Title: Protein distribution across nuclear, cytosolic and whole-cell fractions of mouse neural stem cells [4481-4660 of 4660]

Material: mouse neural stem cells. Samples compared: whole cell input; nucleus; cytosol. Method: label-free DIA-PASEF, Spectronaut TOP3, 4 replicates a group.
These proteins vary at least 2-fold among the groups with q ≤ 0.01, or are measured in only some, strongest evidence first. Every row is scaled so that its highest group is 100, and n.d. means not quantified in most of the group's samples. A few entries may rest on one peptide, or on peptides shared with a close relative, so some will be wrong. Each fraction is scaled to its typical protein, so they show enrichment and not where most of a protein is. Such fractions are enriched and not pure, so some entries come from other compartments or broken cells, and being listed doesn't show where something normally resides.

- Actin-binding LIM protein 1 (Ablim1) [Q8K4G5]; whole cell input = 67, nucleus = 100, cytosol = 44
- Active regulator of SIRT1 (Rps19bp1) [Q8C6B9]; whole cell input = 61, nucleus = 100, cytosol = 44
- Lipoyl amidotransferase LIPT1, mitochondrial (Lipt1) [Q8VCM4]; whole cell input = 56, nucleus = 100, cytosol = 48
- Histone deacetylase complex subunit SAP30 (Sap30) [O88574]; whole cell input = 52, nucleus = 50, cytosol = 100
- Zinc finger protein 64 (Zfp64) [Q99KE8]; whole cell input = 46, nucleus = 100, cytosol = 47
- NADH-cytochrome b5 reductase 1 (Cyb5r1) [Q9DB73]; whole cell input = 100, nucleus = 97, cytosol = 46
- Ubiquinol-cytochrome c reductase complex assembly factor 2 (Uqcc2) [Q9CQY6]; whole cell input = 76, nucleus = 100, cytosol = 45
- RNA polymerase II elongation factor ELL (Ell) [O08856]; whole cell input = 68, nucleus = 50, cytosol = 100
- Protection of telomeres protein 1 (Pot1) [Q91WC1]; whole cell input = 55, nucleus = 100, cytosol = 43
- Frizzled-8 (Fzd8) [Q61091]; whole cell input = 100, nucleus = 87, cytosol = 49
- Inositol-pentakisphosphate 2-kinase (Ippk) [Q6P1C1]; whole cell input = 41, nucleus = 100, cytosol = 45
- Cell cycle progression protein 1 (Ccpg1) [Q640L3]; whole cell input = 48, nucleus = 100, cytosol = n.d.
- Nicotinate-nucleotide pyrophosphorylase [carboxylating] (Qprt) [Q91X91]; whole cell input = 49, nucleus = n.d., cytosol = 100
- Small integral membrane protein 7 (Smim7) [Q5RKS2]; whole cell input = 80, nucleus = 100, cytosol = 44
- Partner and localizer of BRCA2 (Palb2) [Q3U0P1]; whole cell input = 49, nucleus = 100, cytosol = n.d.
- Protein FAM32A (Fam32a) [Q9CR80]; whole cell input = 44, nucleus = 100, cytosol = 65
- Microtubule-associated protein 1B (Map1b) [P14873]; whole cell input = 56, nucleus = 45, cytosol = 100
- Junction plakoglobin (Jup) [Q02257]; whole cell input = 45, nucleus = 100, cytosol = 43
- Cyclin-G-associated kinase (Gak) [Q99KY4]; whole cell input = 100, nucleus = 51, cytosol = 47
- Sphingosine kinase 2 (Sphk2) [Q9JIA7]; whole cell input = 100, nucleus = 45, cytosol = 87
- Protein shisa-2 homolog (Shisa2) [Q8QZV2]; whole cell input = 100, nucleus = 94, cytosol = 42
- Small ribosomal subunit protein mS37 (Chchd1) [Q9CQA6]; whole cell input = 84, nucleus = 100, cytosol = 44
- Adenylosuccinate synthetase isozyme 1 (Adss1) [P28650]; whole cell input = 48, nucleus = n.d., cytosol = 100
- Arf-GAP with Rho-GAP domain, ANK repeat and PH domain-containing protein 3 (Arap3) [Q8R5G7]; whole cell input = 45, nucleus = 100, cytosol = 44
- Period circadian protein homolog 1 (Per1) [O35973]; whole cell input = 44, nucleus = n.d., cytosol = 100
- E3 SUMO-protein ligase PIAS4 (Pias4) [Q9JM05]; whole cell input = 53, nucleus = 100, cytosol = 46
- U6 snRNA-associated Sm-like protein LSm3 (Lsm3) [P62311]; whole cell input = 42, nucleus = 100, cytosol = 69
- F-box only protein 30 (Fbxo30) [Q8BJL1]; whole cell input = 65, nucleus = 43, cytosol = 100
- Contactin-2 (Cntn2) [Q61330]; whole cell input = 46, nucleus = 100, cytosol = 43
- Kelch-like protein 25 (Klhl25) [Q8R2P1]; whole cell input = 73, nucleus = 44, cytosol = 100
- Protein phosphatase 1D (Ppm1d) [Q9QZ67]; whole cell input = 48, nucleus = 100, cytosol = 45
- Melanoma-associated antigen E1 (Magee1) [Q6PCZ4]; whole cell input = 68, nucleus = 48, cytosol = 100
- CD99 antigen (Cd99) [Q8VCN6]; whole cell input = 59, nucleus = 100, cytosol = 43
- Zinc finger protein 276 (Znf276) [Q8CE64]; whole cell input = 62, nucleus = 100, cytosol = 44
- Inositol 1,4,5-trisphosphate receptor-interacting protein (Itprip) [Q3TNL8]; whole cell input = 44, nucleus = 50, cytosol = 100
- EvC complex member EVC (Evc) [P57680]; whole cell input = 50, nucleus = 100, cytosol = n.d.
- Tricarboxylate transport protein, mitochondrial (Slc25a1) [Q8JZU2]; whole cell input = 100, nucleus = 91, cytosol = 47
- Ataxin-1-like (Atxn1l) [P0C7T6]; whole cell input = 69, nucleus = 100, cytosol = 48
- Cyclic AMP-dependent transcription factor ATF-6 alpha (Atf6) [F6VAN0]; whole cell input = 48, nucleus = 100, cytosol = n.d.
- Mitochondrial fission regulator 2 (Mtfr2) [Q8VED8]; whole cell input = 56, nucleus = 100, cytosol = 44
- Signal peptide peptidase-like 2B (Sppl2b) [Q3TD49]; whole cell input = 75, nucleus = 100, cytosol = 41
- Integrin alpha-2 (Itga2) [Q62469]; whole cell input = 51, nucleus = 100, cytosol = 42
- 2-hydroxyacylsphingosine 1-beta-galactosyltransferase (Ugt8) [Q64676]; whole cell input = 47, nucleus = 100, cytosol = n.d.
- Guanylate cyclase soluble subunit alpha-1 (Gucy1a1) [Q9ERL9]; whole cell input = 100, nucleus = n.d., cytosol = 46
- Splicing regulator SDE2 (Sde2) [Q8K1J5]; whole cell input = 82, nucleus = 100, cytosol = 44
- Noggin (Nog) [P97466]; whole cell input = 56, nucleus = 46, cytosol = 100
- Cap-specific mRNA (nucleoside-2'-O-)-methyltransferase 2 (Cmtr2) [Q8BWQ4]; whole cell input = 57, nucleus = 48, cytosol = 100
- (3R)-3-hydroxyacyl-CoA dehydrogenase (Hsd17b8) [P50171]; whole cell input = 76, nucleus = 100, cytosol = 49
- Serine/threonine-protein phosphatase 2A 55 kDa regulatory subunit B beta isoform (Ppp2r2b) [Q6ZWR4]; whole cell input = 59, nucleus = 45, cytosol = 100
- Type II inositol 1,4,5-trisphosphate 5-phosphatase (Inpp5b) [Q8K337]; whole cell input = 61, nucleus = 45, cytosol = 100
- Nucleoporin NUP188 (Nup188) [Q6ZQH8]; whole cell input = 57, nucleus = 100, cytosol = 50
- 12S rRNA N(4)-cytidine methyltransferase METTL15 (Mettl15) [Q9DCL4]; whole cell input = 77, nucleus = 100, cytosol = 47
- Exportin-T (Xpot) [Q9CRT8]; whole cell input = 51, nucleus = 44, cytosol = 100
- WD repeat-containing protein 81 (Wdr81) [Q5ND34]; whole cell input = 66, nucleus = 47, cytosol = 100
- Krueppel-like factor 7 (Klf7) [Q99JB0]; whole cell input = 45, nucleus = 100, cytosol = n.d.
- Selenoprotein K (Selenok) [Q9JLJ1]; whole cell input = 84, nucleus = 100, cytosol = 46
- Muscleblind-like protein 3 (Mbnl3) [Q8R003]; whole cell input = 64, nucleus = 47, cytosol = 100
- Fatty acid-binding protein, heart (Fabp3) [P11404]; whole cell input = 45, nucleus = n.d., cytosol = 100
- Selenoprotein F (Selenof) [Q9ERR7]; whole cell input = 100, nucleus = 52, cytosol = 45
- Transmembrane emp24 domain-containing protein 1 (Tmed1) [Q3V009]; whole cell input = 100, nucleus = 86, cytosol = 46
- Leucine zipper putative tumor suppressor 3 (Lzts3) [A2AHG0]; whole cell input = 55, nucleus = n.d., cytosol = 100
- Ras-related protein Rab-8B (Rab8b) [P61028]; whole cell input = 100, nucleus = 83, cytosol = 49
- 2',3'-cyclic-nucleotide 3'-phosphodiesterase (Cnp) [P16330]; whole cell input = 84, nucleus = 100, cytosol = 49
- Friend virus susceptibility protein 1 (Fv1) [P70213]; whole cell input = 66, nucleus = 100, cytosol = 47
- Signal transducer and activator of transcription 4 (Stat4) [P42228]; whole cell input = 74, nucleus = 47, cytosol = 100
- Glutaredoxin-related protein 5, mitochondrial (Glrx5) [Q80Y14]; whole cell input = 100, nucleus = 45, cytosol = 62
- Caveolae-associated protein 1 (Cavin1) [O54724]; whole cell input = 71, nucleus = 100, cytosol = 44
- Bcl-2-like protein 11 (Bcl2l11) [O54918]; whole cell input = 93, nucleus = 100, cytosol = 45
- GATOR1 complex protein NPRL2 (Nprl2) [Q9WUE4]; whole cell input = 59, nucleus = 42, cytosol = 100
- Exostosin-2 (Ext2) [P70428]; whole cell input = 94, nucleus = 100, cytosol = 48
- Interferon-induced transmembrane protein 2 (Ifitm2) [Q99J93]; whole cell input = 100, nucleus = 86, cytosol = 48
- E3 ubiquitin-protein ligase MARCHF5 (Marchf5) [Q3KNM2]; whole cell input = 100, nucleus = 96, cytosol = 46
- Clathrin coat assembly protein AP180 (Snap91) [Q61548]; whole cell input = 94, nucleus = 49, cytosol = 100
- Probable rRNA-processing protein EBP2 (Ebna1bp2) [Q9D903]; whole cell input = 74, nucleus = 100, cytosol = 47
- Cathepsin B (Ctsb) [P10605]; whole cell input = 100, nucleus = 47, cytosol = 85
- RELT-like protein 1 (Rell1) [Q8K2J7]; whole cell input = 72, nucleus = 100, cytosol = 43
- Reticulocalbin-3 (Rcn3) [Q8BH97]; whole cell input = 100, nucleus = 75, cytosol = 44
- Electron transfer flavoprotein-ubiquinone oxidoreductase, mitochondrial (Etfdh) [Q921G7]; whole cell input = 100, nucleus = 98, cytosol = 46
- Serine/arginine repetitive matrix protein 4 (Srrm4) [Q8BKA3]; whole cell input = 50, nucleus = 100, cytosol = 48
- Peptidyl-prolyl cis-trans isomerase C (Ppic) [P30412]; whole cell input = 100, nucleus = 96, cytosol = 49
- Persulfide dioxygenase ETHE1, mitochondrial (Ethe1) [Q9DCM0]; whole cell input = 100, nucleus = 44, cytosol = 74
- Zinc finger protein 569 (Znf569) [Q80W31]; whole cell input = 71, nucleus = 100, cytosol = 47
- High affinity 3',5'-cyclic-AMP phosphodiesterase 7A (Pde7a) [P70453]; whole cell input = 44, nucleus = 100, cytosol = 47
- Tetratricopeptide repeat protein 9C (Ttc9c) [Q810A3]; whole cell input = 91, nucleus = 44, cytosol = 100
- Disks large homolog 3 (Dlg3) [P70175]; whole cell input = 55, nucleus = 100, cytosol = 46
- Cytochrome c oxidase subunit NDUFA4 (Ndufa4) [Q62425]; whole cell input = 85, nucleus = 100, cytosol = 43
- Mitochondrial fission factor (Mff) [Q6PCP5]; whole cell input = 100, nucleus = 100, cytosol = 43
- LRP chaperone MESD (Mesd) [Q9ERE7]; whole cell input = 100, nucleus = 79, cytosol = 49
- Small integral membrane protein 15 (Smim15) [Q3UTD9]; whole cell input = 47, nucleus = 100, cytosol = 52
- Glucosaminyl-phosphatidylinositol-acyltransferase PIGW (Pigw) [Q8C398]; whole cell input = 44, nucleus = 100, cytosol = n.d.
- Semaphorin-6D (Sema6d) [Q76KF0]; whole cell input = 47, nucleus = 100, cytosol = 52
- UDP-N-acetylglucosamine transferase subunit ALG13 (Alg13) [Q9D8C3]; whole cell input = 70, nucleus = 46, cytosol = 100
- Centromere protein O (Cenpo) [Q8K015]; whole cell input = 48, nucleus = 100, cytosol = 77
- Transcription initiation factor TFIID subunit 9B (Taf9b) [Q6NZA9]; whole cell input = 45, nucleus = 100, cytosol = 56
- MIF4G domain-containing protein (Mif4gd) [Q3UBZ5]; whole cell input = 65, nucleus = 46, cytosol = 100
- Large ribosomal subunit protein uL14m (Mrpl14) [Q9D1I6]; whole cell input = 69, nucleus = 100, cytosol = 46
- Kelch domain-containing protein 10 (Klhdc10) [Q6PAR0]; whole cell input = 55, nucleus = 47, cytosol = 100
- Pleckstrin homology domain-containing family O member 1 (Plekho1) [Q9JIY0]; whole cell input = 49, nucleus = 100, cytosol = 50
- Protein tweety homolog 1 (Ttyh1) [Q9D3A9]; whole cell input = 73, nucleus = 100, cytosol = 48
- Protein FAM241B (Fam241b) [Q9D882]; whole cell input = 87, nucleus = 100, cytosol = 49
- TATA box-binding protein-associated factor RNA polymerase I subunit C (Taf1c) [Q6PDZ2]; whole cell input = 48, nucleus = 100, cytosol = 57
- Induced myeloid leukemia cell differentiation protein Mcl-1 homolog (Mcl1) [P97287]; whole cell input = 100, nucleus = 54, cytosol = 49
- NADH dehydrogenase [ubiquinone] iron-sulfur protein 3, mitochondrial (Ndufs3) [Q9DCT2]; whole cell input = 92, nucleus = 100, cytosol = 44
- Endophilin-B1 (Sh3glb1) [Q9JK48]; whole cell input = 100, nucleus = 45, cytosol = 49
- RAD50-interacting protein 1 (Rint1) [Q8BZ36]; whole cell input = 92, nucleus = 100, cytosol = 49
- Acyl carrier protein, mitochondrial (Ndufab1) [Q9CR21]; whole cell input = 100, nucleus = 87, cytosol = 45
- Ubiquinone biosynthesis O-methyltransferase, mitochondrial (Coq3) [Q8BMS4]; whole cell input = 73, nucleus = 100, cytosol = 47
- Nuclear receptor 2C2-associated protein (Nr2c2ap) [Q3TV70]; whole cell input = 50, nucleus = n.d., cytosol = 100
- Mitochondrial import inner membrane translocase subunit Tim23 (Timm23) [Q9WTQ8]; whole cell input = 100, nucleus = 70, cytosol = 47
- Methylglutaconyl-CoA hydratase, mitochondrial (Auh) [Q9JLZ3]; whole cell input = 61, nucleus = 100, cytosol = 49
- Retinol dehydrogenase 13 (Rdh13) [Q8CEE7]; whole cell input = 90, nucleus = 100, cytosol = 49
- Mediator of RNA polymerase II transcription subunit 25 (Med25) [Q8VCB2]; whole cell input = 66, nucleus = 100, cytosol = 47
- Vesicle transport protein SFT2C (Sft2d3) [Q9CSV6]; whole cell input = 78, nucleus = 100, cytosol = 47
- Homeobox protein Meis1 (Meis1) [Q60954]; whole cell input = 51, nucleus = 100, cytosol = 47
- Lysophospholipid acyltransferase LPCAT4 (Lpcat4) [Q6NVG1]; whole cell input = 45, nucleus = 100, cytosol = n.d.
- Mitochondrial import receptor subunit TOM40 homolog (Tomm40) [Q9QYA2]; whole cell input = 100, nucleus = 77, cytosol = 47
- Solute carrier family 2, facilitated glucose transporter member 3 (Slc2a3) [P32037]; whole cell input = 89, nucleus = 100, cytosol = 48
- A-kinase anchor protein 1, mitochondrial (Akap1) [O08715]; whole cell input = 100, nucleus = 88, cytosol = 48
- Desumoylating isopeptidase 1 (Desi1) [Q9CQT7]; whole cell input = 100, nucleus = 48, cytosol = 72
- Endoplasmic reticulum-Golgi intermediate compartment protein 1 (Ergic1) [Q9DC16]; whole cell input = 76, nucleus = 100, cytosol = 49
- N-alpha-acetyltransferase 16, NatA auxiliary subunit (Naa16) [Q9DBB4]; whole cell input = 70, nucleus = 49, cytosol = 100
- DNA-directed RNA polymerase II subunit RPB11 (Polr2j) [O08740]; whole cell input = 48, nucleus = 68, cytosol = 100
- Tubulin alpha-3 chain (Tuba3a) [P05214]; whole cell input = 54, nucleus = n.d., cytosol = 100
- DNA-directed RNA polymerases I, II, and III subunit RPABC2 (Polr2f) [P61219]; whole cell input = 45, nucleus = 100, cytosol = 62
- Ubiquitin-like protein 5 (Ubl5) [Q9EPV8]; whole cell input = 49, nucleus = 58, cytosol = 100
- Zinc finger protein 568 (Znf568) [E9PYI1]; whole cell input = 48, nucleus = 100, cytosol = n.d.
- Plasma membrane calcium-transporting ATPase 2 (Atp2b2) [Q9R0K7]; whole cell input = 65, nucleus = 100, cytosol = 49
- Sprouty-related, EVH1 domain-containing protein 1 (Spred1) [Q924S8]; whole cell input = 58, nucleus = 100, cytosol = 47
- Twisted gastrulation protein homolog 1 (Twsg1) [Q9EP52]; whole cell input = 81, nucleus = 100, cytosol = 47
- Mitochondrial import receptor subunit TOM5 homolog (Tomm5) [B1AXP6]; whole cell input = 100, nucleus = 78, cytosol = 45
- Shugoshin 2A (Sgo2a) [Q7TSY8]; whole cell input = 62, nucleus = 100, cytosol = 50
- Tubulin monoglutamylase TTLL4 (Ttll4) [Q80UG8]; whole cell input = 80, nucleus = 49, cytosol = 100
- Acyl-CoA:lysophosphatidylglycerol acyltransferase 1 (Lpgat1) [Q91YX5]; whole cell input = 88, nucleus = 100, cytosol = 50
- Nesprin-3 (Syne3) [Q4FZC9]; whole cell input = 46, nucleus = n.d., cytosol = 100
- Zinc finger protein 316 (Znf316) [Q6PGE4]; whole cell input = 49, nucleus = 100, cytosol = 52
- Protein O-mannosyl-transferase 2 (Pomt2) [Q8BGQ4]; whole cell input = 46, nucleus = 100, cytosol = 50
- Tumor necrosis factor receptor superfamily member 19 (Tnfrsf19) [Q9JLL3]; whole cell input = 82, nucleus = 100, cytosol = 49
- 4-galactosyl-N-acetylglucosaminide 3-alpha-L-fucosyltransferase 9 (Fut9) [O88819]; whole cell input = 93, nucleus = 100, cytosol = 49
- Rabenosyn-5 (Rbsn) [Q80Y56]; whole cell input = 48, nucleus = 100, cytosol = 49
- Beta-citrylglutamate synthase B (Rimklb) [Q80WS1]; whole cell input = 69, nucleus = 47, cytosol = 100
- Volume-regulated anion channel subunit LRRC8D (Lrrc8d) [Q8BGR2]; whole cell input = 47, nucleus = 100, cytosol = n.d.
- Actin-like protein 6B (Actl6b) [Q99MR0]; whole cell input = 48, nucleus = 100, cytosol = 80
- Protein downstream neighbor of Son (Donson) [Q9QXP4]; whole cell input = 69, nucleus = 47, cytosol = 100
- ADP-ribosylation factor-like protein 6-interacting protein 6 (Arl6ip6) [Q8BH07]; whole cell input = 53, nucleus = 100, cytosol = n.d.
- Hephaestin (Heph) [Q9Z0Z4]; whole cell input = 63, nucleus = 100, cytosol = 47
- Frizzled-7 (Fzd7) [Q61090]; whole cell input = 96, nucleus = 100, cytosol = 49
- Ferritin heavy chain (Fth1) [P09528]; whole cell input = 86, nucleus = 46, cytosol = 100
- E3 ubiquitin-protein ligase TM129 (Tmem129) [Q8K304]; whole cell input = 100, nucleus = 79, cytosol = 50
- Metaxin-2 (Mtx2) [O88441]; whole cell input = 100, nucleus = 99, cytosol = 47
- Small ribosomal subunit protein uS2m (Mrps2) [Q924T2]; whole cell input = 69, nucleus = 100, cytosol = 47
- Cryptochrome-1 (Cry1) [P97784]; whole cell input = 62, nucleus = 49, cytosol = 100
- Nucleophosmin (Npm1) [Q61937]; whole cell input = 49, nucleus = 100, cytosol = 64
- Ribosomal protein S6 kinase alpha-6 (Rps6ka6) [Q7TPS0]; whole cell input = 67, nucleus = 47, cytosol = 100
- Ornithine aminotransferase, mitochondrial (Oat) [P29758]; whole cell input = 100, nucleus = 49, cytosol = 76
- Caspase recruitment domain-containing protein 11 (Card11) [Q8CIS0]; whole cell input = 48, nucleus = 100, cytosol = 91
- Ribosome biogenesis protein BRX1 homolog (Brix1) [Q9DCA5]; whole cell input = 62, nucleus = 100, cytosol = 48
- Protein disulfide-isomerase A4 (Pdia4) [P08003]; whole cell input = 93, nucleus = 100, cytosol = 49
- Axin interactor, dorsalization-associated protein (Aida) [Q8C4Q6]; whole cell input = 75, nucleus = 100, cytosol = 50
- WD repeat-containing protein 54 (Wdr54) [Q9R0D8]; whole cell input = 54, nucleus = n.d., cytosol = 100
- Vacuolar protein sorting-associated protein 41 homolog (Vps41) [Q5KU39]; whole cell input = 74, nucleus = 49, cytosol = 100
- Mitochondrial import receptor subunit TOM70 (Tomm70) [Q9CZW5]; whole cell input = 86, nucleus = 100, cytosol = 50
- Protein-L-histidine N-pros-methyltransferase (Mettl9) [Q9EPL4]; whole cell input = 100, nucleus = 88, cytosol = 50
- A-type potassium channel modulatory protein DPP6 (Dpp6) [Q9Z218]; whole cell input = 57, nucleus = 100, cytosol = 49
- Aldehyde dehydrogenase family 3 member A2 (Aldh3a2) [P47740]; whole cell input = 88, nucleus = 100, cytosol = 48
- RCC1-like G exchanging factor-like protein (Rcc1l) [Q9CYF5]; whole cell input = 77, nucleus = 100, cytosol = 49
- Sideroflexin-3 (Sfxn3) [Q91V61]; whole cell input = 100, nucleus = 85, cytosol = 49
- FAST kinase domain-containing protein 2, mitochondrial (Fastkd2) [Q922E6]; whole cell input = 75, nucleus = 100, cytosol = 49
- Zinc finger protein 410 (Znf410) [Q8BKX7]; whole cell input = 49, nucleus = 100, cytosol = 53
- Myocyte-specific enhancer factor 2D (Mef2d) [Q63943]; whole cell input = 62, nucleus = 100, cytosol = 50
- Protein Churchill (Churc1) [Q6DG52]; whole cell input = 50, nucleus = n.d., cytosol = 100
- ADP/ATP translocase 1 (Slc25a4) [P48962]; whole cell input = 100, nucleus = 98, cytosol = 49
- tRNA pseudouridine(38/39) synthase (Pus3) [Q9JI38]; whole cell input = 56, nucleus = n.d., cytosol = 100
- rRNA N(6)-adenosine-methyltransferase METTL5 (Mettl5) [Q8K1A0]; whole cell input = 55, nucleus = n.d., cytosol = 100
- DnaJ homolog subfamily B member 2 (Dnajb2) [Q9QYI5]; whole cell input = 100, nucleus = n.d., cytosol = 65
- Charged multivesicular body protein 1B2 (Chmp1b2) [Q9CQD4]; whole cell input = 100, nucleus = n.d., cytosol = 84
- Coiled-coil domain-containing protein 71 (Ccdc71) [Q8VEG0]; whole cell input = n.d., nucleus = 100, cytosol = n.d.
- Histone H2A type 1-F (Hist1h2af) [Q8CGP5]; whole cell input = n.d., nucleus = 100, cytosol = n.d.
- Synaptopodin 2-like protein (Synpo2l) [Q8BWB1]; whole cell input = n.d., nucleus = 100, cytosol = n.d.
- Nuclear factor 1 C-type (Nfic) [P70255]; whole cell input = n.d., nucleus = 100, cytosol = n.d.
- Centromere protein L (Cenpl) [Q3U3S3]; whole cell input = n.d., nucleus = 100, cytosol = n.d.